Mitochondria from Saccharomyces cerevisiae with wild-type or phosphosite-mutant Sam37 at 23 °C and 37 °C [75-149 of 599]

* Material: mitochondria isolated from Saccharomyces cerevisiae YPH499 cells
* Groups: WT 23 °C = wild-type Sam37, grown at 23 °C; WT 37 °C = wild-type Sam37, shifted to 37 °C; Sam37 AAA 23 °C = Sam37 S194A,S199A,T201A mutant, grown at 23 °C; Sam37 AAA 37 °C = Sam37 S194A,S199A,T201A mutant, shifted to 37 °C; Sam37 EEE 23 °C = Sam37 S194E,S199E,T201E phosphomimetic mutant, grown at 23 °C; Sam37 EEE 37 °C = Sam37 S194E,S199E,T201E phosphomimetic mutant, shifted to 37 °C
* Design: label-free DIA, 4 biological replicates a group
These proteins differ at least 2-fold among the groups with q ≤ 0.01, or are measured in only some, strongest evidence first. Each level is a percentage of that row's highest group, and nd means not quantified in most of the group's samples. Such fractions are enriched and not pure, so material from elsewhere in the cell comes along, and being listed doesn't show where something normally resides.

* GEP5 – Genetic interactor of prohibitin 5, mitochondrial: WT 23 °C = 98, WT 37 °C = 31, Sam37 AAA 23 °C = 100, Sam37 AAA 37 °C = 31, Sam37 EEE 23 °C = 88, Sam37 EEE 37 °C = 30
* UTR2 – Congo red hypersensitive protein 2: WT 23 °C = 100, WT 37 °C = 34, Sam37 AAA 23 °C = 83, Sam37 AAA 37 °C = 31, Sam37 EEE 23 °C = 89, Sam37 EEE 37 °C = 36
* YOR131C – Uncharacterized hydrolase YOR131C: WT 23 °C = 47, WT 37 °C = 100, Sam37 AAA 23 °C = 38, Sam37 AAA 37 °C = 84, Sam37 EEE 23 °C = 32, Sam37 EEE 37 °C = 51
* LEU4 – 2-isopropylmalate synthase: WT 23 °C = 100, WT 37 °C = 46, Sam37 AAA 23 °C = 96, Sam37 AAA 37 °C = 42, Sam37 EEE 23 °C = 87, Sam37 EEE 37 °C = 35
* PTC5 – [Pyruvate dehydrogenase [acetyl-transferring]]-phosphatase 1, mitochondrial: WT 23 °C = 100, WT 37 °C = 47, Sam37 AAA 23 °C = 89, Sam37 AAA 37 °C = 44, Sam37 EEE 23 °C = 87, Sam37 EEE 37 °C = 33
* RSN1 – Uncharacterized protein RSN1: WT 23 °C = 100, WT 37 °C = 39, Sam37 AAA 23 °C = 99, Sam37 AAA 37 °C = 37, Sam37 EEE 23 °C = 95, Sam37 EEE 37 °C = 40
* AI4 – Intron-encoded DNA endonuclease aI4: WT 23 °C = 100, WT 37 °C = 25, Sam37 AAA 23 °C = 89, Sam37 AAA 37 °C = 25, Sam37 EEE 23 °C = 74, Sam37 EEE 37 °C = 26
* YPK2 – Serine/threonine-protein kinase YPK2/YKR2: WT 23 °C = 24, WT 37 °C = 86, Sam37 AAA 23 °C = 27, Sam37 AAA 37 °C = 94, Sam37 EEE 23 °C = 35, Sam37 EEE 37 °C = 100
* SPS19 – Peroxisomal 2,4-dienoyl-CoA reductase SPS19 [(3E)-enoyl-CoA-producing]: WT 23 °C = 87, WT 37 °C = 32, Sam37 AAA 23 °C = 93, Sam37 AAA 37 °C = 35, Sam37 EEE 23 °C = 100, Sam37 EEE 37 °C = 47
* SSA1/SSA2 – Heat shock protein SSA1: WT 23 °C = 38, WT 37 °C = 90, Sam37 AAA 23 °C = 45, Sam37 AAA 37 °C = 87, Sam37 EEE 23 °C = 45, Sam37 EEE 37 °C = 100
* PER33 – Pore and endoplasmic reticulum protein of 33 kDa: WT 23 °C = 28, WT 37 °C = 98, Sam37 AAA 23 °C = 35, Sam37 AAA 37 °C = 86, Sam37 EEE 23 °C = 35, Sam37 EEE 37 °C = 100
* PEX32 – Peroxisomal membrane protein PEX32: WT 23 °C = 86, WT 37 °C = nd, Sam37 AAA 23 °C = 96, Sam37 AAA 37 °C = nd, Sam37 EEE 23 °C = 100, Sam37 EEE 37 °C = 19
* TSL1 – Trehalose synthase complex regulatory subunit TSL1: WT 23 °C = 38, WT 37 °C = 100, Sam37 AAA 23 °C = 30, Sam37 AAA 37 °C = 97, Sam37 EEE 23 °C = 28, Sam37 EEE 37 °C = 97
* RBG1 – Ribosome-interacting GTPase 1: WT 23 °C = 32, WT 37 °C = 84, Sam37 AAA 23 °C = 36, Sam37 AAA 37 °C = 87, Sam37 EEE 23 °C = 45, Sam37 EEE 37 °C = 100
* APE3 – Aminopeptidase Y: WT 23 °C = 75, WT 37 °C = 34, Sam37 AAA 23 °C = 100, Sam37 AAA 37 °C = 31, Sam37 EEE 23 °C = 99, Sam37 EEE 37 °C = 28
* MSS116 – ATP-dependent RNA helicase MSS116, mitochondrial: WT 23 °C = 100, WT 37 °C = 47, Sam37 AAA 23 °C = 92, Sam37 AAA 37 °C = 41, Sam37 EEE 23 °C = 84, Sam37 EEE 37 °C = 37
* GSY2 – Glycogen [starch] synthase isoform 2: WT 23 °C = 34, WT 37 °C = 98, Sam37 AAA 23 °C = 33, Sam37 AAA 37 °C = 85, Sam37 EEE 23 °C = 29, Sam37 EEE 37 °C = 100
* DLD1 – D-lactate dehydrogenase [cytochrome] 1, mitochondrial: WT 23 °C = 100, WT 37 °C = 43, Sam37 AAA 23 °C = 84, Sam37 AAA 37 °C = 38, Sam37 EEE 23 °C = 84, Sam37 EEE 37 °C = 34
* AIM34 – Altered inheritance of mitochondria protein 34, mitochondrial: WT 23 °C = 100, WT 37 °C = 40, Sam37 AAA 23 °C = 84, Sam37 AAA 37 °C = 35, Sam37 EEE 23 °C = 79, Sam37 EEE 37 °C = 30
* CTP1 – Tricarboxylate transport protein: WT 23 °C = 100, WT 37 °C = 36, Sam37 AAA 23 °C = 71, Sam37 AAA 37 °C = 32, Sam37 EEE 23 °C = 78, Sam37 EEE 37 °C = 26
* SSE2 – Heat shock protein homolog SSE2: WT 23 °C = 35, WT 37 °C = 84, Sam37 AAA 23 °C = 34, Sam37 AAA 37 °C = 80, Sam37 EEE 23 °C = 38, Sam37 EEE 37 °C = 100
* GRE3 – NADPH-dependent aldose reductase GRE3: WT 23 °C = 37, WT 37 °C = 100, Sam37 AAA 23 °C = 33, Sam37 AAA 37 °C = 93, Sam37 EEE 23 °C = 30, Sam37 EEE 37 °C = 64
* AHA1 – Hsp90 co-chaperone AHA1: WT 23 °C = 34, WT 37 °C = 100, Sam37 AAA 23 °C = 28, Sam37 AAA 37 °C = 97, Sam37 EEE 23 °C = 32, Sam37 EEE 37 °C = 99
* HMI1 – ATP-dependent DNA helicase HMI1, mitochondrial: WT 23 °C = 100, WT 37 °C = 48, Sam37 AAA 23 °C = 97, Sam37 AAA 37 °C = 40, Sam37 EEE 23 °C = 85, Sam37 EEE 37 °C = 37
* MDL1 – ATP-dependent permease MDL1, mitochondrial: WT 23 °C = 100, WT 37 °C = 59, Sam37 AAA 23 °C = 87, Sam37 AAA 37 °C = 52, Sam37 EEE 23 °C = 80, Sam37 EEE 37 °C = 38
* LAP3 – Cysteine proteinase 1, mitochondrial: WT 23 °C = 99, WT 37 °C = 46, Sam37 AAA 23 °C = 100, Sam37 AAA 37 °C = 42, Sam37 EEE 23 °C = 94, Sam37 EEE 37 °C = 42
* SOL2 – 6-phosphogluconolactonase-like protein 2: WT 23 °C = 30, WT 37 °C = 100, Sam37 AAA 23 °C = 42, Sam37 AAA 37 °C = 95, Sam37 EEE 23 °C = 39, Sam37 EEE 37 °C = 96
* ATO3 – Ammonia transport outward protein 3: WT 23 °C = 86, WT 37 °C = 28, Sam37 AAA 23 °C = 89, Sam37 AAA 37 °C = 27, Sam37 EEE 23 °C = 100, Sam37 EEE 37 °C = 43
* PCT1 – Choline-phosphate cytidylyltransferase: WT 23 °C = 89, WT 37 °C = 37, Sam37 AAA 23 °C = 92, Sam37 AAA 37 °C = 35, Sam37 EEE 23 °C = 100, Sam37 EEE 37 °C = 30
* MMF1 – Protein MMF1, mitochondrial: WT 23 °C = 45, WT 37 °C = 100, Sam37 AAA 23 °C = 42, Sam37 AAA 37 °C = 92, Sam37 EEE 23 °C = 39, Sam37 EEE 37 °C = 78
* SAP1 – Protein SAP1: WT 23 °C = 33, WT 37 °C = 100, Sam37 AAA 23 °C = 32, Sam37 AAA 37 °C = 96, Sam37 EEE 23 °C = 35, Sam37 EEE 37 °C = 60
* ISU2 – Iron sulfur cluster assembly protein 2, mitochondrial: WT 23 °C = 94, WT 37 °C = 26, Sam37 AAA 23 °C = 100, Sam37 AAA 37 °C = 26, Sam37 EEE 23 °C = 83, Sam37 EEE 37 °C = 25
* TOS7 – Uncharacterized membrane protein TOS7: WT 23 °C = 84, WT 37 °C = 29, Sam37 AAA 23 °C = 85, Sam37 AAA 37 °C = 35, Sam37 EEE 23 °C = 100, Sam37 EEE 37 °C = 53
* DCP2 – m7GpppN-mRNA hydrolase: WT 23 °C = 29, WT 37 °C = 55, Sam37 AAA 23 °C = 17, Sam37 AAA 37 °C = 70, Sam37 EEE 23 °C = nd, Sam37 EEE 37 °C = 100
* ART10 – Arrestin-related trafficking adapter 10: WT 23 °C = 90, WT 37 °C = 40, Sam37 AAA 23 °C = 94, Sam37 AAA 37 °C = 42, Sam37 EEE 23 °C = 100, Sam37 EEE 37 °C = 43
* OYE2 – NADPH dehydrogenase 2: WT 23 °C = 38, WT 37 °C = 100, Sam37 AAA 23 °C = 41, Sam37 AAA 37 °C = 98, Sam37 EEE 23 °C = 34, Sam37 EEE 37 °C = 86
* SKN1 – Beta-glucan synthesis-associated protein SKN1: WT 23 °C = 88, WT 37 °C = 36, Sam37 AAA 23 °C = 100, Sam37 AAA 37 °C = 38, Sam37 EEE 23 °C = 84, Sam37 EEE 37 °C = 44
* ERG1 – Squalene epoxidase ERG1: WT 23 °C = 100, WT 37 °C = 36, Sam37 AAA 23 °C = 93, Sam37 AAA 37 °C = 39, Sam37 EEE 23 °C = 89, Sam37 EEE 37 °C = 52
* BCS1 – Mitochondrial chaperone BCS1: WT 23 °C = 100, WT 37 °C = 51, Sam37 AAA 23 °C = 94, Sam37 AAA 37 °C = 47, Sam37 EEE 23 °C = 84, Sam37 EEE 37 °C = 35
* TPS1 – Alpha,alpha-trehalose-phosphate synthase [UDP-forming] 56 kDa subunit: WT 23 °C = 38, WT 37 °C = 94, Sam37 AAA 23 °C = 45, Sam37 AAA 37 °C = 100, Sam37 EEE 23 °C = 39, Sam37 EEE 37 °C = 89
* MBF1 – Multiprotein-bridging factor 1: WT 23 °C = 37, WT 37 °C = 88, Sam37 AAA 23 °C = 34, Sam37 AAA 37 °C = 89, Sam37 EEE 23 °C = 33, Sam37 EEE 37 °C = 100
* LSP1 – Sphingolipid long chain base-responsive protein LSP1: WT 23 °C = 100, WT 37 °C = 42, Sam37 AAA 23 °C = 88, Sam37 AAA 37 °C = 38, Sam37 EEE 23 °C = 88, Sam37 EEE 37 °C = 46
* LEU2 – 3-isopropylmalate dehydrogenase: WT 23 °C = 100, WT 37 °C = 34, Sam37 AAA 23 °C = 90, Sam37 AAA 37 °C = 22, Sam37 EEE 23 °C = 84, Sam37 EEE 37 °C = 30
* JSN1 – Protein JSN1: WT 23 °C = 36, WT 37 °C = 97, Sam37 AAA 23 °C = 30, Sam37 AAA 37 °C = 100, Sam37 EEE 23 °C = 44, Sam37 EEE 37 °C = 90
* ENV9 – Probable oxidoreductase ENV9: WT 23 °C = 78, WT 37 °C = 31, Sam37 AAA 23 °C = 86, Sam37 AAA 37 °C = 33, Sam37 EEE 23 °C = 100, Sam37 EEE 37 °C = 37
* YIL077C – PUP1 protein homolog: WT 23 °C = 100, WT 37 °C = 50, Sam37 AAA 23 °C = 72, Sam37 AAA 37 °C = 42, Sam37 EEE 23 °C = 75, Sam37 EEE 37 °C = 36
* ODC1 – Mitochondrial 2-oxodicarboxylate carrier 1: WT 23 °C = 100, WT 37 °C = 42, Sam37 AAA 23 °C = 58, Sam37 AAA 37 °C = 33, Sam37 EEE 23 °C = 57, Sam37 EEE 37 °C = 25
* SEN54 – tRNA-splicing endonuclease subunit SEN54: WT 23 °C = 100, WT 37 °C = 45, Sam37 AAA 23 °C = 96, Sam37 AAA 37 °C = 40, Sam37 EEE 23 °C = 85, Sam37 EEE 37 °C = 37
* AIM33 – Uncharacterized oxidoreductase AIM33: WT 23 °C = 92, WT 37 °C = 38, Sam37 AAA 23 °C = 93, Sam37 AAA 37 °C = 32, Sam37 EEE 23 °C = 100, Sam37 EEE 37 °C = 35
* COX10 – Protoheme IX farnesyltransferase, mitochondrial: WT 23 °C = 100, WT 37 °C = 54, Sam37 AAA 23 °C = 81, Sam37 AAA 37 °C = 53, Sam37 EEE 23 °C = 77, Sam37 EEE 37 °C = 36
* HSP12 – 12 kDa heat shock protein: WT 23 °C = 38, WT 37 °C = 100, Sam37 AAA 23 °C = 37, Sam37 AAA 37 °C = 89, Sam37 EEE 23 °C = 36, Sam37 EEE 37 °C = 88
* FRE7 – Ferric/cupric reductase transmembrane component 7: WT 23 °C = 83, WT 37 °C = 38, Sam37 AAA 23 °C = 97, Sam37 AAA 37 °C = 36, Sam37 EEE 23 °C = 100, Sam37 EEE 37 °C = 26
* MRPS18 – Small ribosomal subunit protein uS11m: WT 23 °C = 100, WT 37 °C = 51, Sam37 AAA 23 °C = 86, Sam37 AAA 37 °C = 49, Sam37 EEE 23 °C = 82, Sam37 EEE 37 °C = 43
* POT1 – 3-ketoacyl-CoA thiolase, peroxisomal: WT 23 °C = 89, WT 37 °C = 45, Sam37 AAA 23 °C = 100, Sam37 AAA 37 °C = 43, Sam37 EEE 23 °C = 92, Sam37 EEE 37 °C = 47
* GRX1 – Glutaredoxin-1: WT 23 °C = 38, WT 37 °C = 97, Sam37 AAA 23 °C = 44, Sam37 AAA 37 °C = 100, Sam37 EEE 23 °C = 44, Sam37 EEE 37 °C = 95
* IML2 – Inclusion body clearance protein IML2: WT 23 °C = 43, WT 37 °C = 92, Sam37 AAA 23 °C = 39, Sam37 AAA 37 °C = 94, Sam37 EEE 23 °C = 41, Sam37 EEE 37 °C = 100
* STE13 – Dipeptidyl aminopeptidase A: WT 23 °C = 95, WT 37 °C = 34, Sam37 AAA 23 °C = 90, Sam37 AAA 37 °C = 38, Sam37 EEE 23 °C = 100, Sam37 EEE 37 °C = 49
* SEN2 – tRNA-splicing endonuclease subunit SEN2: WT 23 °C = 100, WT 37 °C = 48, Sam37 AAA 23 °C = 78, Sam37 AAA 37 °C = 35, Sam37 EEE 23 °C = 77, Sam37 EEE 37 °C = 34
* MTG2 – GTPase MTG2, mitochondrial: WT 23 °C = 100, WT 37 °C = 47, Sam37 AAA 23 °C = 85, Sam37 AAA 37 °C = 45, Sam37 EEE 23 °C = 85, Sam37 EEE 37 °C = 41
* YCR051W – Ankyrin repeat-containing protein YCR051W: WT 23 °C = 29, WT 37 °C = 100, Sam37 AAA 23 °C = 44, Sam37 AAA 37 °C = 98, Sam37 EEE 23 °C = nd, Sam37 EEE 37 °C = 86
* HBT1 – Protein HBT1: WT 23 °C = 25, WT 37 °C = 69, Sam37 AAA 23 °C = 38, Sam37 AAA 37 °C = 79, Sam37 EEE 23 °C = 46, Sam37 EEE 37 °C = 100
* RSM7 – Small ribosomal subunit protein uS7m: WT 23 °C = 100, WT 37 °C = 51, Sam37 AAA 23 °C = 91, Sam37 AAA 37 °C = 46, Sam37 EEE 23 °C = 83, Sam37 EEE 37 °C = 40
* PEP4 – Saccharopepsin: WT 23 °C = 79, WT 37 °C = 33, Sam37 AAA 23 °C = 100, Sam37 AAA 37 °C = 33, Sam37 EEE 23 °C = 86, Sam37 EEE 37 °C = 38
* BI2 – Cytochrome b mRNA maturase bI2: WT 23 °C = 100, WT 37 °C = 34, Sam37 AAA 23 °C = 96, Sam37 AAA 37 °C = 36, Sam37 EEE 23 °C = 87, Sam37 EEE 37 °C = 29
* GLK1 – Glucokinase-1: WT 23 °C = 42, WT 37 °C = 94, Sam37 AAA 23 °C = 52, Sam37 AAA 37 °C = 100, Sam37 EEE 23 °C = 51, Sam37 EEE 37 °C = 99
* EHD3 – Small ribosomal subunit protein mS47: WT 23 °C = 100, WT 37 °C = 51, Sam37 AAA 23 °C = 90, Sam37 AAA 37 °C = 46, Sam37 EEE 23 °C = 86, Sam37 EEE 37 °C = 44
* YPI1 – Type 1 phosphatases regulator YPI1: WT 23 °C = 22, WT 37 °C = 65, Sam37 AAA 23 °C = 29, Sam37 AAA 37 °C = 86, Sam37 EEE 23 °C = 37, Sam37 EEE 37 °C = 100
* PCS60 – Oxalate--CoA ligase: WT 23 °C = 100, WT 37 °C = 35, Sam37 AAA 23 °C = 85, Sam37 AAA 37 °C = 36, Sam37 EEE 23 °C = 73, Sam37 EEE 37 °C = 48
* SPO71 – Prospore membrane adapter protein SPO71: WT 23 °C = 100, WT 37 °C = 32, Sam37 AAA 23 °C = 94, Sam37 AAA 37 °C = 27, Sam37 EEE 23 °C = 72, Sam37 EEE 37 °C = 30
* PET494 – COX3 mRNA-specific translational activator PET494: WT 23 °C = 100, WT 37 °C = 52, Sam37 AAA 23 °C = 93, Sam37 AAA 37 °C = 48, Sam37 EEE 23 °C = 85, Sam37 EEE 37 °C = 38
* AI2 – Putative COX1/OXI3 intron 2 protein: WT 23 °C = 100, WT 37 °C = 46, Sam37 AAA 23 °C = 85, Sam37 AAA 37 °C = 51, Sam37 EEE 23 °C = 77, Sam37 EEE 37 °C = 37
* RSM22 – Ribosome assembly protein RSM22, mitochondrial: WT 23 °C = 100, WT 37 °C = 48, Sam37 AAA 23 °C = 82, Sam37 AAA 37 °C = 42, Sam37 EEE 23 °C = 77, Sam37 EEE 37 °C = 41
* DIP2 – U3 small nucleolar RNA-associated protein 12: WT 23 °C = 42, WT 37 °C = 100, Sam37 AAA 23 °C = 39, Sam37 AAA 37 °C = 85, Sam37 EEE 23 °C = 43, Sam37 EEE 37 °C = 83
* NGL1 – RNA exonuclease NGL1: WT 23 °C = 100, WT 37 °C = 50, Sam37 AAA 23 °C = 87, Sam37 AAA 37 °C = 45, Sam37 EEE 23 °C = 75, Sam37 EEE 37 °C = 36
* NDE1 – External NADH-ubiquinone oxidoreductase 1, mitochondrial: WT 23 °C = 100, WT 37 °C = 58, Sam37 AAA 23 °C = 81, Sam37 AAA 37 °C = 50, Sam37 EEE 23 °C = 76, Sam37 EEE 37 °C = 40